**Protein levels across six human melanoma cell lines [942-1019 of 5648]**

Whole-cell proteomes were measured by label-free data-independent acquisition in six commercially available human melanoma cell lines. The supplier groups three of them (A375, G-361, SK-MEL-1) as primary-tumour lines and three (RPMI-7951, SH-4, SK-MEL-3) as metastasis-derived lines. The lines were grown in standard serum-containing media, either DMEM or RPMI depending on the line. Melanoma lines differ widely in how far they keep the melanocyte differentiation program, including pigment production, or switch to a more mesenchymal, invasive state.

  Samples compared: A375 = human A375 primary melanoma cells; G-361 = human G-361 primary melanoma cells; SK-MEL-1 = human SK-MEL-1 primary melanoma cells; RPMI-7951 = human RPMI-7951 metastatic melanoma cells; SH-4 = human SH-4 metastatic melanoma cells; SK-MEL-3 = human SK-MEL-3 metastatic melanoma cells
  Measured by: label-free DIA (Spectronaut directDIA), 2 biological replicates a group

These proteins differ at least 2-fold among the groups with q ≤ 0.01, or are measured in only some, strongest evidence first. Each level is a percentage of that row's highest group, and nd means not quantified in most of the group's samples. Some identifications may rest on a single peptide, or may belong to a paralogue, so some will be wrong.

{"gene name": "FLVCR1", "protein": "Choline/ethanolamine transporter FLVCR1", "A375": 28, "G-361": 14, "SK-MEL-1": 30, "RPMI-7951": 10, "SH-4": 100, "SK-MEL-3": 23}
{"gene name": "GOLGA5", "protein": "Golgin subfamily A member 5", "A375": 71, "G-361": 71, "SK-MEL-1": 15, "RPMI-7951": 100, "SH-4": 41, "SK-MEL-3": 55}
{"gene name": "MCU", "protein": "Calcium uniporter protein, mitochondrial", "A375": 59, "G-361": 34, "SK-MEL-1": 48, "RPMI-7951": 100, "SH-4": 58, "SK-MEL-3": 14}
{"gene name": "HLA-C", "protein": "HLA class I histocompatibility antigen, C alpha chain", "A375": 23, "G-361": 17, "SK-MEL-1": 25, "RPMI-7951": 100, "SH-4": 47, "SK-MEL-3": 35}
{"gene name": "MYOF", "protein": "Myoferlin", "A375": 54, "G-361": 10, "SK-MEL-1": 14, "RPMI-7951": 100, "SH-4": 21, "SK-MEL-3": 82}
{"gene name": "SCLY", "protein": "Selenocysteine lyase", "A375": 37, "G-361": 100, "SK-MEL-1": 15, "RPMI-7951": 22, "SH-4": 49, "SK-MEL-3": 23}
{"gene name": "SLC35B2", "protein": "Adenosine 3'-phospho 5'-phosphosulfate transporter 1", "A375": 15, "G-361": 47, "SK-MEL-1": 42, "RPMI-7951": 32, "SH-4": 100, "SK-MEL-3": 41}
{"gene name": "FAM120C", "protein": "Constitutive coactivator of PPAR-gamma-like protein 2", "A375": 70, "G-361": 62, "SK-MEL-1": 19, "RPMI-7951": 100, "SH-4": 15, "SK-MEL-3": 29}
{"gene name": "ETNK1", "protein": "Ethanolamine kinase 1", "A375": 17, "G-361": 31, "SK-MEL-1": 33, "RPMI-7951": 8, "SH-4": 100, "SK-MEL-3": 21}
{"gene name": "P3H4", "protein": "Endoplasmic reticulum protein SC65", "A375": 35, "G-361": 38, "SK-MEL-1": 7, "RPMI-7951": 100, "SH-4": 49, "SK-MEL-3": 70}
{"gene name": "PACSIN2", "protein": "Protein kinase C and casein kinase substrate in neurons protein 2", "A375": 13, "G-361": 50, "SK-MEL-1": 100, "RPMI-7951": 20, "SH-4": 70, "SK-MEL-3": 55}
{"gene name": "TANGO2", "protein": "Transport and Golgi organization protein 2 homolog", "A375": 18, "G-361": 43, "SK-MEL-1": 78, "RPMI-7951": 26, "SH-4": 100, "SK-MEL-3": 73}
{"gene name": "PRMT6", "protein": "Protein arginine N-methyltransferase 6", "A375": 100, "G-361": 14, "SK-MEL-1": 9, "RPMI-7951": 42, "SH-4": 10, "SK-MEL-3": 27}
{"gene name": "NUDT4B", "protein": "Diphosphoinositol polyphosphate phosphohydrolase NUDT4B", "A375": 27, "G-361": 51, "SK-MEL-1": 15, "RPMI-7951": 13, "SH-4": 100, "SK-MEL-3": 32}
{"gene name": "CEACAM1", "protein": "Cell adhesion molecule CEACAM1", "A375": 2, "G-361": 41, "SK-MEL-1": 26, "RPMI-7951": 4, "SH-4": 93, "SK-MEL-3": 100}
{"gene name": "EFHD1", "protein": "EF-hand domain-containing protein D1", "A375": 34, "G-361": 3, "SK-MEL-1": 27, "RPMI-7951": 13, "SH-4": 100, "SK-MEL-3": 2}
{"gene name": "ACOT8", "protein": "Acyl-coenzyme A thioesterase 8", "A375": 42, "G-361": 46, "SK-MEL-1": 9, "RPMI-7951": 31, "SH-4": 27, "SK-MEL-3": 100}
{"gene name": "LAP3", "protein": "Cytosol aminopeptidase", "A375": 21, "G-361": 18, "SK-MEL-1": 100, "RPMI-7951": 16, "SH-4": 16, "SK-MEL-3": 44}
{"gene name": "SLC38A7", "protein": "Sodium-coupled neutral amino acid transporter 7", "A375": 16, "G-361": 33, "SK-MEL-1": 19, "RPMI-7951": 11, "SH-4": 30, "SK-MEL-3": 100}
{"gene name": "SPDL1", "protein": "Protein Spindly", "A375": 20, "G-361": 16, "SK-MEL-1": 37, "RPMI-7951": 98, "SH-4": 100, "SK-MEL-3": 86}
{"gene name": "EEA1", "protein": "Early endosome antigen 1", "A375": 34, "G-361": 100, "SK-MEL-1": 20, "RPMI-7951": 32, "SH-4": 17, "SK-MEL-3": 25}
{"gene name": "RASAL2", "protein": "Ras GTPase-activating protein nGAP", "A375": 44, "G-361": 48, "SK-MEL-1": 14, "RPMI-7951": 29, "SH-4": 100, "SK-MEL-3": 48}
{"gene name": "PTK7", "protein": "Inactive tyrosine-protein kinase 7", "A375": 15, "G-361": 13, "SK-MEL-1": 21, "RPMI-7951": 100, "SH-4": 22, "SK-MEL-3": 18}
{"gene name": "PSIP1", "protein": "PC4 and SFRS1-interacting protein", "A375": 100, "G-361": 28, "SK-MEL-1": 26, "RPMI-7951": 60, "SH-4": 45, "SK-MEL-3": 17}
{"gene name": "PARVA", "protein": "Alpha-parvin", "A375": 25, "G-361": 27, "SK-MEL-1": 66, "RPMI-7951": 100, "SH-4": 19, "SK-MEL-3": 41}
{"gene name": "GALT", "protein": "Galactose-1-phosphate uridylyltransferase", "A375": 100, "G-361": 14, "SK-MEL-1": 13, "RPMI-7951": 27, "SH-4": 58, "SK-MEL-3": 32}
{"gene name": "TNFRSF21", "protein": "Tumor necrosis factor receptor superfamily member 21", "A375": 9, "G-361": 14, "SK-MEL-1": "nd", "RPMI-7951": 100, "SH-4": 9, "SK-MEL-3": 33}
{"gene name": "RRM2", "protein": "Ribonucleoside-diphosphate reductase subunit M2", "A375": 15, "G-361": 27, "SK-MEL-1": 100, "RPMI-7951": 27, "SH-4": 95, "SK-MEL-3": 98}
{"gene name": "GNA13", "protein": "Guanine nucleotide-binding protein subunit alpha-13", "A375": 29, "G-361": 60, "SK-MEL-1": 14, "RPMI-7951": 44, "SH-4": 100, "SK-MEL-3": 65}
{"gene name": "WDR81", "protein": "WD repeat-containing protein 81", "A375": 45, "G-361": 16, "SK-MEL-1": 46, "RPMI-7951": 19, "SH-4": 26, "SK-MEL-3": 100}
{"gene name": "TBC1D20", "protein": "TBC1 domain family member 20", "A375": 8, "G-361": 38, "SK-MEL-1": 22, "RPMI-7951": 58, "SH-4": 25, "SK-MEL-3": 100}
{"gene name": "OGFOD3", "protein": "2-oxoglutarate and iron-dependent oxygenase domain-containing protein 3", "A375": 10, "G-361": 22, "SK-MEL-1": 100, "RPMI-7951": 48, "SH-4": 66, "SK-MEL-3": 96}
{"gene name": "PYROXD2", "protein": "Pyridine nucleotide-disulfide oxidoreductase domain-containing protein 2", "A375": 100, "G-361": 10, "SK-MEL-1": 15, "RPMI-7951": "nd", "SH-4": 84, "SK-MEL-3": 12}
{"gene name": "SERPINB6", "protein": "Serpin B6", "A375": 96, "G-361": 64, "SK-MEL-1": 100, "RPMI-7951": 61, "SH-4": 37, "SK-MEL-3": 18}
{"gene name": "PMAIP1", "protein": "Phorbol-12-myristate-13-acetate-induced protein 1", "A375": 38, "G-361": 28, "SK-MEL-1": 100, "RPMI-7951": 58, "SH-4": 10, "SK-MEL-3": 68}
{"gene name": "ATP6V1C1", "protein": "V-type proton ATPase subunit C 1", "A375": 17, "G-361": 62, "SK-MEL-1": 59, "RPMI-7951": 20, "SH-4": 77, "SK-MEL-3": 100}
{"gene name": "FMOD", "protein": "Fibromodulin", "A375": 15, "G-361": "nd", "SK-MEL-1": 100, "RPMI-7951": 3, "SH-4": 10, "SK-MEL-3": "nd"}
{"gene name": "JUN", "protein": "Transcription factor Jun", "A375": 2, "G-361": "nd", "SK-MEL-1": 15, "RPMI-7951": 100, "SH-4": 12, "SK-MEL-3": 23}
{"gene name": "SLC35A1", "protein": "CMP-sialic acid transporter", "A375": 27, "G-361": 30, "SK-MEL-1": 22, "RPMI-7951": 56, "SH-4": 10, "SK-MEL-3": 100}
{"gene name": "CBLB", "protein": "E3 ubiquitin-protein ligase CBL-B", "A375": 16, "G-361": 24, "SK-MEL-1": 13, "RPMI-7951": 14, "SH-4": 100, "SK-MEL-3": 14}
{"gene name": "B4GALT1", "protein": "Beta-1,4-galactosyltransferase 1", "A375": 20, "G-361": 48, "SK-MEL-1": 8, "RPMI-7951": 100, "SH-4": 40, "SK-MEL-3": 30}
{"gene name": "SLC1A3", "protein": "Excitatory amino acid transporter 1", "A375": 23, "G-361": 15, "SK-MEL-1": 8, "RPMI-7951": 100, "SH-4": 46, "SK-MEL-3": 21}
{"gene name": "ECE1", "protein": "Endothelin-converting enzyme 1", "A375": 12, "G-361": 11, "SK-MEL-1": 7, "RPMI-7951": 100, "SH-4": 7, "SK-MEL-3": 19}
{"gene name": "ZGPAT", "protein": "Zinc finger CCCH-type with G patch domain-containing protein", "A375": 26, "G-361": 21, "SK-MEL-1": 50, "RPMI-7951": 27, "SH-4": 17, "SK-MEL-3": 100}
{"gene name": "MERTK", "protein": "Tyrosine-protein kinase Mer", "A375": 6, "G-361": 100, "SK-MEL-1": 11, "RPMI-7951": 10, "SH-4": 13, "SK-MEL-3": 25}
{"gene name": "RGS12", "protein": "Regulator of G-protein signaling 12", "A375": 7, "G-361": 4, "SK-MEL-1": 100, "RPMI-7951": 11, "SH-4": 9, "SK-MEL-3": 15}
{"gene name": "FOXC1", "protein": "Forkhead box protein C1", "A375": 100, "G-361": 8, "SK-MEL-1": 14, "RPMI-7951": 18, "SH-4": 8, "SK-MEL-3": 12}
{"gene name": "NMT2", "protein": "Glycylpeptide N-tetradecanoyltransferase 2", "A375": 38, "G-361": 27, "SK-MEL-1": 40, "RPMI-7951": 100, "SH-4": 14, "SK-MEL-3": 4}
{"gene name": "FHL1", "protein": "Four and a half LIM domains protein 1", "A375": 42, "G-361": 62, "SK-MEL-1": 32, "RPMI-7951": 100, "SH-4": 16, "SK-MEL-3": 24}
{"gene name": "PRKAB2", "protein": "5'-AMP-activated protein kinase subunit beta-2", "A375": 77, "G-361": 100, "SK-MEL-1": 14, "RPMI-7951": 50, "SH-4": 25, "SK-MEL-3": 59}
{"gene name": "TMBIM1", "protein": "Protein lifeguard 3", "A375": 10, "G-361": 45, "SK-MEL-1": 44, "RPMI-7951": 48, "SH-4": 32, "SK-MEL-3": 100}
{"gene name": "STK26", "protein": "Serine/threonine-protein kinase 26", "A375": 37, "G-361": 96, "SK-MEL-1": 100, "RPMI-7951": 17, "SH-4": 85, "SK-MEL-3": 27}
{"gene name": "ATXN3", "protein": "Ataxin-3", "A375": 88, "G-361": 66, "SK-MEL-1": 16, "RPMI-7951": 100, "SH-4": 53, "SK-MEL-3": 33}
{"gene name": "SYNGR1", "protein": "Synaptogyrin-1", "A375": 14, "G-361": 23, "SK-MEL-1": 100, "RPMI-7951": 20, "SH-4": 43, "SK-MEL-3": 77}
{"gene name": "CYTH3", "protein": "Cytohesin-3", "A375": 17, "G-361": 94, "SK-MEL-1": 100, "RPMI-7951": 22, "SH-4": 19, "SK-MEL-3": 38}
{"gene name": "ACAA1", "protein": "3-ketoacyl-CoA thiolase, peroxisomal", "A375": 35, "G-361": 100, "SK-MEL-1": 19, "RPMI-7951": 34, "SH-4": 33, "SK-MEL-3": 96}
{"gene name": "PSCA", "protein": "Prostate stem cell antigen", "A375": "nd", "G-361": 9, "SK-MEL-1": "nd", "RPMI-7951": "nd", "SH-4": 100, "SK-MEL-3": 3}
{"gene name": "TES", "protein": "Testin", "A375": 49, "G-361": 60, "SK-MEL-1": 87, "RPMI-7951": 52, "SH-4": 17, "SK-MEL-3": 100}
{"gene name": "TSPAN10", "protein": "Tetraspanin-10", "A375": "nd", "G-361": 8, "SK-MEL-1": "nd", "RPMI-7951": "nd", "SH-4": 100, "SK-MEL-3": 5}
{"gene name": "HMGA1", "protein": "High mobility group protein HMG-I/HMG-Y", "A375": 100, "G-361": 15, "SK-MEL-1": 31, "RPMI-7951": 61, "SH-4": 38, "SK-MEL-3": 24}
{"gene name": "FASTKD2", "protein": "FAST kinase domain-containing protein 2, mitochondrial", "A375": 16, "G-361": 68, "SK-MEL-1": 48, "RPMI-7951": 21, "SH-4": 100, "SK-MEL-3": 57}
{"gene name": "BGN", "protein": "Biglycan", "A375": 5, "G-361": 9, "SK-MEL-1": 10, "RPMI-7951": 100, "SH-4": 7, "SK-MEL-3": 8}
{"gene name": "WBP2", "protein": "WW domain-binding protein 2", "A375": 23, "G-361": 54, "SK-MEL-1": 100, "RPMI-7951": 15, "SH-4": 71, "SK-MEL-3": 36}
{"gene name": "ST3GAL1", "protein": "CMP-N-acetylneuraminate-beta-galactosamide-alpha-2,3-sialyltransferase 1", "A375": 10, "G-361": 29, "SK-MEL-1": 5, "RPMI-7951": 39, "SH-4": 100, "SK-MEL-3": 20}
{"gene name": "DLL3", "protein": "Delta-like protein 3", "A375": 12, "G-361": 100, "SK-MEL-1": 2, "RPMI-7951": "nd", "SH-4": 3, "SK-MEL-3": 34}
{"gene name": "PLCG1", "protein": "1-phosphatidylinositol 4,5-bisphosphate phosphodiesterase gamma-1", "A375": 32, "G-361": 19, "SK-MEL-1": 95, "RPMI-7951": 28, "SH-4": 55, "SK-MEL-3": 100}
{"gene name": "ACAD11", "protein": "Acyl-CoA dehydrogenase family member 11", "A375": 100, "G-361": 77, "SK-MEL-1": 14, "RPMI-7951": 58, "SH-4": 47, "SK-MEL-3": 35}
{"gene name": "SCD", "protein": "Stearoyl-CoA desaturase", "A375": 8, "G-361": 32, "SK-MEL-1": 41, "RPMI-7951": 20, "SH-4": 100, "SK-MEL-3": 62}
{"gene name": "CSRP1", "protein": "Cysteine and glycine-rich protein 1", "A375": 32, "G-361": 16, "SK-MEL-1": 29, "RPMI-7951": 62, "SH-4": 100, "SK-MEL-3": 49}
{"gene name": "TOX2", "protein": "TOX high mobility group box family member 2", "A375": 8, "G-361": "nd", "SK-MEL-1": 6, "RPMI-7951": 100, "SH-4": "nd", "SK-MEL-3": 3}
{"gene name": "ATAD2", "protein": "ATPase family AAA domain-containing protein 2", "A375": 15, "G-361": 16, "SK-MEL-1": 55, "RPMI-7951": 32, "SH-4": 100, "SK-MEL-3": 15}
{"gene name": "ELMO1", "protein": "Engulfment and cell motility protein 1", "A375": 100, "G-361": 13, "SK-MEL-1": 10, "RPMI-7951": 14, "SH-4": 14, "SK-MEL-3": 6}
{"gene name": "ENTPD6", "protein": "Ectonucleoside triphosphate diphosphohydrolase 6", "A375": 14, "G-361": 55, "SK-MEL-1": 12, "RPMI-7951": 23, "SH-4": 79, "SK-MEL-3": 100}
{"gene name": "TTC7B", "protein": "Tetratricopeptide repeat protein 7B", "A375": 19, "G-361": 29, "SK-MEL-1": 11, "RPMI-7951": 24, "SH-4": 100, "SK-MEL-3": 23}
{"gene name": "HLA-F", "protein": "HLA class I histocompatibility antigen, alpha chain F", "A375": 13, "G-361": 9, "SK-MEL-1": 17, "RPMI-7951": 100, "SH-4": 31, "SK-MEL-3": 49}
{"gene name": "CTSK", "protein": "Cathepsin K", "A375": 20, "G-361": 100, "SK-MEL-1": 4, "RPMI-7951": 20, "SH-4": 18, "SK-MEL-3": 24}
{"gene name": "ZCCHC7", "protein": "Zinc finger CCHC domain-containing protein 7", "A375": 100, "G-361": 57, "SK-MEL-1": 19, "RPMI-7951": 89, "SH-4": 48, "SK-MEL-3": 3}
{"gene name": "AGRN", "protein": "Agrin", "A375": 20, "G-361": 42, "SK-MEL-1": 19, "RPMI-7951": 93, "SH-4": 25, "SK-MEL-3": 100}